Title: Saccharomyces cerevisiae whole-cell proteome in log and stationary phase on glucose, and in stationary phase on glycerol–ethanol

Budding yeast cells were grown in rich medium with glucose (YPD) and harvested either during logarithmic growth or at stationary phase, or grown to stationary phase on the non-fermentable carbon sources glycerol and ethanol (YPGE). On glucose, yeast first ferment and then, after the diauxic shift, switch to respiration, so stationary cells on either medium rely on mitochondrial respiration. The comparison belongs to a study asking whether the dense packing of respiratory proteins in the inner mitochondrial membrane drives remodeling of cardiolipin fatty acids by the acyltransferase tafazzin.

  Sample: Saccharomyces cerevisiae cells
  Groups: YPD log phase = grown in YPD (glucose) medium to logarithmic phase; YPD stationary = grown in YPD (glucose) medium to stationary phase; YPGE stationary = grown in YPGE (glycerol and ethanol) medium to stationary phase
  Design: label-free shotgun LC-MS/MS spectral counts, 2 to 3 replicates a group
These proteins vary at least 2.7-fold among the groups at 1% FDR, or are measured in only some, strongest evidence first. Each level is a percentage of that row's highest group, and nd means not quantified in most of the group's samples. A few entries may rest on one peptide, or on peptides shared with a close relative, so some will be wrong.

gene,name,YPD log phase,YPD stationary,YPGE stationary
ICL1,Isocitrate lyase,1,70,100
MLS1,Malate synthase 1,1,100,88
SSA3,Heat shock protein SSA3,2,100,65
GDH2,NAD-specific glutamate dehydrogenase,4,64,100
AMS1,Alpha-mannosidase,2,56,100
FDH1,Formate dehydrogenase 1,3,100,nd
RPS1B,Small ribosomal subunit protein eS1B,100,6,72
CYB2,L-lactate dehydrogenase (cytochrome),6,92,100
GUT2,"Glycerol-3-phosphate dehydrogenase, mitochondrial",11,64,100
RPL18A/RPL18B,Large ribosomal subunit protein eL18A,100,6,43
NOG1,Nucleolar GTP-binding protein 1,100,5,15
RNR1,Ribonucleoside-diphosphate reductase large chain 1,100,3,15
PET10,Protein PET10,8,100,72
CIT2,"Citrate synthase, peroxisomal",4,100,42
RPL9A,Large ribosomal subunit protein uL6A,100,31,6
CMK1,Calcium/calmodulin-dependent protein kinase I,7,100,56
PBI2,Protease B inhibitor 2,7,95,100
AIM41,"Altered inheritance of mitochondria protein 41, mitochondrial",6,100,75
PDR12,ATP-dependent permease PDR12,100,3,nd
YJL045W,"Succinate dehydrogenase [ubiquinone] flavoprotein subunit 2, mitochondrial",6,87,100
OM45,Mitochondrial outer membrane protein OM45,8,100,84
GND2,"6-phosphogluconate dehydrogenase, decarboxylating 2",8,59,100
RPL6A,Large ribosomal subunit protein eL6A,100,7,51
ACH1,Acetyl-CoA hydrolase,9,84,100
CTT1,Catalase T,10,74,100
GPM2,Phosphoglycerate mutase 2,7,100,78
PYC1,Pyruvate carboxylase 1,11,77,100
DLD1,"D-lactate dehydrogenase [cytochrome] 1, mitochondrial",11,100,76
FKS1,"1,3-beta-glucan synthase component FKS1",100,4,nd
RIX1,Pre-rRNA-processing protein RIX1,100,8,39
TKL2,Transketolase 2,6,85,100
OM14,Mitochondrial outer membrane protein OM14,7,79,100
SAC1,Phosphatidylinositol-3-phosphatase SAC1,100,13,53
YOR289W,Uncharacterized protein YOR289W,7,65,100
GSP2,GTP-binding nuclear protein GSP2/CNR2,9,100,10
RPL16B,Large ribosomal subunit protein uL13B,100,6,45
PDC6,Pyruvate decarboxylase isozyme 3,7,70,100
ERG5,C-22 sterol desaturase ERG5,100,9,52
UTP10,U3 small nucleolar RNA-associated protein 10,100,7,23
HSP26,Heat shock protein 26,19,94,100
FAA2,Long-chain-fatty-acid--CoA ligase 2,8,100,74
HBN1,Putative nitroreductase HBN1,9,100,80
SCO2,"Protein SCO2, mitochondrial",10,100,52
UGA2,Succinate-semialdehyde dehydrogenase [NADP(+)],9,85,100
MAK21,Ribosome biogenesis protein MAK21,100,8,24
QCR8,"Cytochrome b-c1 complex subunit 8, mitochondrial",9,32,100
RPL30,Large ribosomal subunit protein eL30,100,8,35
YJR096W,Uncharacterized oxidoreductase YJR096W,14,100,96
GDH1,NADP-specific glutamate dehydrogenase 1,100,15,57
GCD11,Eukaryotic translation initiation factor 2 subunit gamma,100,12,32
RPL6B,Large ribosomal subunit protein eL6B,100,18,48
COX5A,"Cytochrome c oxidase subunit 5A, mitochondrial",11,81,100
RPL7A,Large ribosomal subunit protein uL30A,100,17,52
MDH2,"Malate dehydrogenase, cytoplasmic",14,74,100
MNN11,"Probable alpha-1,6-mannosyltransferase MNN11",100,10,31
PRP43,Pre-mRNA-splicing factor ATP-dependent RNA helicase PRP43,100,9,19
CYC1,Cytochrome c isoform 1,15,100,94
MSC1,Meiotic sister chromatid recombination protein 1,19,100,65
MPP10,U3 small nucleolar RNA-associated protein MPP10,100,41,9
HSP12,12 kDa heat shock protein,15,100,78
UTP4,U3 small nucleolar RNA-associated protein 4,100,11,31
RPL27A/RPL27B,Large ribosomal subunit protein eL27A,100,11,56
NQM1,Transaldolase NQM1,21,69,100
EMC1,ER membrane protein complex subunit 1,100,16,76
ATP7,"ATP synthase subunit d, mitochondrial",19,100,85
IAH1,Isoamyl acetate-hydrolyzing esterase,10,100,21
TOP2,DNA topoisomerase 2,100,11,11
RSC9,Chromatin structure-remodeling complex subunit RSC9,100,12,80
QCR7,"Cytochrome b-c1 complex subunit 7, mitochondrial",16,100,69
DCS2,Inactive diphosphatase DCS2,16,100,100
ENO1,Enolase 1,14,49,100
ECM4,Glutathione S-transferase omega-like 2,11,nd,100
NAN1,NET1-associated nuclear protein 1,100,nd,11
PYC2,Pyruvate carboxylase 2,100,17,21
URB1,Nucleolar pre-ribosomal-associated protein 1,100,10,20
RPS8A/RPS8B,Small ribosomal subunit protein eS8A,100,13,56
GLY1,Low specificity L-threonine aldolase,100,16,22
YPK1,Serine/threonine-protein kinase YPK1,100,11,36
DLD3,D-2-hydroxyglutarate--pyruvate transhydrogenase DLD3,100,13,19
RPL19A/RPL19B,Large ribosomal subunit protein eL19A,100,20,55
OPI10,Protein OPI10,9,100,65
MCR1,NADH-cytochrome b5 reductase 2,24,91,100
PUF6,Pumilio homology domain family member 6,100,16,43
CIC1,Proteasome-interacting protein CIC1,100,14,34
SSE2,Heat shock protein homolog SSE2,19,80,100
GCY1,Glycerol 2-dehydrogenase (NADP(+)),13,94,100
ERG1,Squalene epoxidase ERG1,100,14,56
RPA135,DNA-directed RNA polymerase I subunit RPA135,100,15,44
NUP145,Nucleoporin NUP145,100,11,30
ALD3,Aldehyde dehydrogenase [NAD(P)+] 2,26,90,100
MDV1,Mitochondrial division protein 1,11,100,60
PRX1,"Peroxiredoxin PRX1, mitochondrial",22,100,74
GLR1,Glutathione reductase,100,19,70
ARI1,NADPH-dependent aldehyde reductase ARI1,100,61,16
QCR2,"Cytochrome b-c1 complex subunit 2, mitochondrial",23,100,70
YNR034W-A,Uncharacterized protein YNR034W-A,14,100,79
CBP6,Cytochrome B pre-mRNA-processing protein 6,13,100,53
AIM17,Probable oxidoreductase AIM17,21,100,60
GLK1,Glucokinase-1,31,100,94
SOD2,"Superoxide dismutase [Mn], mitochondrial",23,100,75
COX13,"Cytochrome c oxidase subunit 13, mitochondrial",22,94,100
MSS116,"ATP-dependent RNA helicase MSS116, mitochondrial",100,18,42
RPL11A,Large ribosomal subunit protein uL5A,100,26,74
ATP3,"ATP synthase subunit gamma, mitochondrial",27,100,87
CDC39,General negative regulator of transcription subunit 1,100,16,21
CYT1,"Cytochrome c1, heme protein, mitochondrial",26,93,100
HSP78,"Heat shock protein 78, mitochondrial",29,100,77
GRX2,Glutaredoxin-2,17,100,69
NDI1,"Rotenone-insensitive NADH-ubiquinone oxidoreductase, mitochondrial",27,73,100
ALD4,"Potassium-activated aldehyde dehydrogenase, mitochondrial",31,91,100
RPL3,Large ribosomal subunit protein uL3,100,20,50
MDN1,Midasin,100,26,34
UTP20,U3 small nucleolar RNA-associated protein 20,100,17,35
ALD2,Aldehyde dehydrogenase [NAD(P)+] 1,19,53,100
GDB1,Glycogen debranching enzyme,21,57,100
ERG11,Lanosterol 14-alpha demethylase CYP51,100,21,67
RPA49,DNA-directed RNA polymerase I subunit RPA49,100,16,27
UGA1,4-aminobutyrate aminotransferase,30,99,100
RPS23A/RPS23B,Small ribosomal subunit protein uS12A,100,16,58
UTP22,U3 small nucleolar RNA-associated protein 22,100,15,54
BNA3,Probable kynurenine--oxoglutarate transaminase BNA3,100,15,98
RPS6A/RPS6B,Small ribosomal subunit protein eS6A,100,28,83
ECM15,UPF0045 protein ECM15,18,100,40
ARO9,Aromatic amino acid aminotransferase 2,40,20,100
MPM1,Mitochondrial peculiar membrane protein 1,21,100,76
MDH1,"Malate dehydrogenase, mitochondrial",32,100,86
IKI3,Elongator complex protein 1,100,18,30
MAK5,ATP-dependent RNA helicase MAK5,100,18,34
MDG1,Signal transduction protein MDG1,23,100,99
CIT1,"Citrate synthase, mitochondrial",27,99,100
NOC2,Nucleolar complex protein 2,100,19,67
DBP3,ATP-dependent RNA helicase DBP3,100,21,46
RPS30A/RPS30B,Small ribosomal subunit protein eS30A,100,22,69
RPS1A,Small ribosomal subunit protein eS1A,36,100,27
UBX5,UBX domain-containing protein 5,21,100,28
CTR9,RNA polymerase-associated protein CTR9,100,19,61
YMR196W,Uncharacterized protein YMR196W,30,68,100
SDH2,"Succinate dehydrogenase [ubiquinone] iron-sulfur subunit, mitochondrial",26,68,100
COX4,"Cytochrome c oxidase subunit 4, mitochondrial",29,100,82
ERR1/ERR2/ERR3,Enolase-related protein 1,28,100,68
SSA4,Heat shock protein SSA4,24,77,100
ARG7,"Arginine biosynthesis bifunctional protein ArgJ, mitochondrial",58,100,27
SDH1,"Succinate dehydrogenase [ubiquinone] flavoprotein subunit, mitochondrial",30,66,100
KGD2,"Dihydrolipoyllysine-residue succinyltransferase component of 2-oxoglutarate dehydrogenase complex, mitochondrial",36,97,100
RPL20A/RPL20B,Large ribosomal subunit protein eL20A,100,25,70
HSP42,Heat shock protein 42,30,94,100
RDL1,Thiosulfate:glutathione sulfurtransferase,30,100,89
DBP2,ATP-dependent RNA helicase DBP2,100,26,28
YMR090W,UPF0659 protein YMR090W,25,100,78
KRE33,RNA cytidine acetyltransferase,100,26,25
SRO9,RNA-binding protein SRO9,100,28,39
YMR31,"Alpha-ketoglutarate dehydrogenase subunit 4, mitochondrial",22,79,100
HSP31,Glutathione-independent glyoxalase HSP31,32,100,95
GTT1,Glutathione S-transferase 1,32,100,62
HEF3,Elongation factor 3B,32,100,93
GRE2,NADPH-dependent methylglyoxal reductase GRE2,34,100,67
RIP1,"Cytochrome b-c1 complex subunit Rieske, mitochondrial",27,87,100
EMW1,Essential for maintenance of the cell wall protein 1,100,27,25
TFS1,Carboxypeptidase Y inhibitor,29,100,97
SPT5,Transcription elongation factor SPT5,100,26,30
SAP155,SIT4-associating protein SAP155,27,70,100
GPD1,Glycerol-3-phosphate dehydrogenase [NAD(+)] 1,28,100,65
RPL13B,Large ribosomal subunit protein eL13B,100,29,55
XRN1,5'-3' exoribonuclease 1,100,28,45
CWP1,Cell wall protein CWP1,24,68,100
SAH1,Adenosylhomocysteinase,100,27,58
PCS60,Oxalate--CoA ligase,32,43,100
YNL208W,Uncharacterized protein YNL208W,28,100,77
SCY_4679,Uncharacterized vacuolar membrane protein SCY_4679,25,75,100
RPS13,Small ribosomal subunit protein uS15,100,30,60
RPL14A/RPL14B,Large ribosomal subunit protein eL14A,100,25,67
YPR127W,Putative pyridoxal reductase,33,100,89
TDH1,Glyceraldehyde-3-phosphate dehydrogenase 1,32,56,100
RTT103,Regulator of Ty1 transposition protein 103,26,100,60
GOR1,Glyoxylate reductase 1,32,100,86
ATP5,"ATP synthase subunit 5, mitochondrial",34,100,84
FUM1,"Fumarate hydratase, mitochondrial",34,100,74
ABF1,ARS-binding factor 1,35,100,29
RRP12,Ribosomal RNA-processing protein 12,100,36,53
PRB1,Cerevisin,36,100,83
YPR148C,Uncharacterized protein YPR148C,32,100,45
HSP10,"10 kDa heat shock protein, mitochondrial",33,91,100
SDS22,Protein phosphatase 1 regulatory subunit SDS22,35,100,81
ADH2,Alcohol dehydrogenase 2,nd,30,100
TEF1,Elongation factor 1-alpha,100,33,65
MTD1,Methylenetetrahydrofolate dehydrogenase [NAD(+)],32,100,57
SPT6,Transcription elongation factor SPT6,100,35,55
CIR1,Probable electron transfer flavoprotein subunit beta,31,100,74
NNR2,ATP-dependent (S)-NAD(P)H-hydrate dehydratase,33,85,100
EBP2,rRNA-processing protein EBP2,100,36,31
RPL2A/RPL2B,Large ribosomal subunit protein uL2A,100,35,73
NPL6,Chromatin structure-remodeling complex subunit RSC7,59,100,32
YSA1,ADP-ribose pyrophosphatase,37,100,75
MRP8,Uncharacterized protein MRP8,37,100,61
CMK2,Calcium/calmodulin-dependent protein kinase II,32,100,63
RFA1,Replication factor A protein 1,100,34,95
MAM33,Mitochondrial acidic protein MAM33,37,100,99
RPL28,Large ribosomal subunit protein uL15,100,35,64
LSP1,Sphingolipid long chain base-responsive protein LSP1,36,100,63

Glyoxylate-cycle and gluconeogenic enzymes (isocitrate lyase ICL1, malate synthase MLS1, peroxisomal citrate synthase CIT2, pyruvate carboxylase PYC1) are low in log phase and high in both stationary cultures, as expected after cells switch from fermentation to respiration. Ribosomal proteins and ribosome-biogenesis factors such as NOG1, RIX1 and NOC2 peak in log-phase cells. Respiratory dehydrogenases that feed the electron transport chain, including GUT2, CYB2 and an SDH flavoprotein, are highest on glycerol–ethanol; values are spectral counts, which are coarse for low-abundance proteins.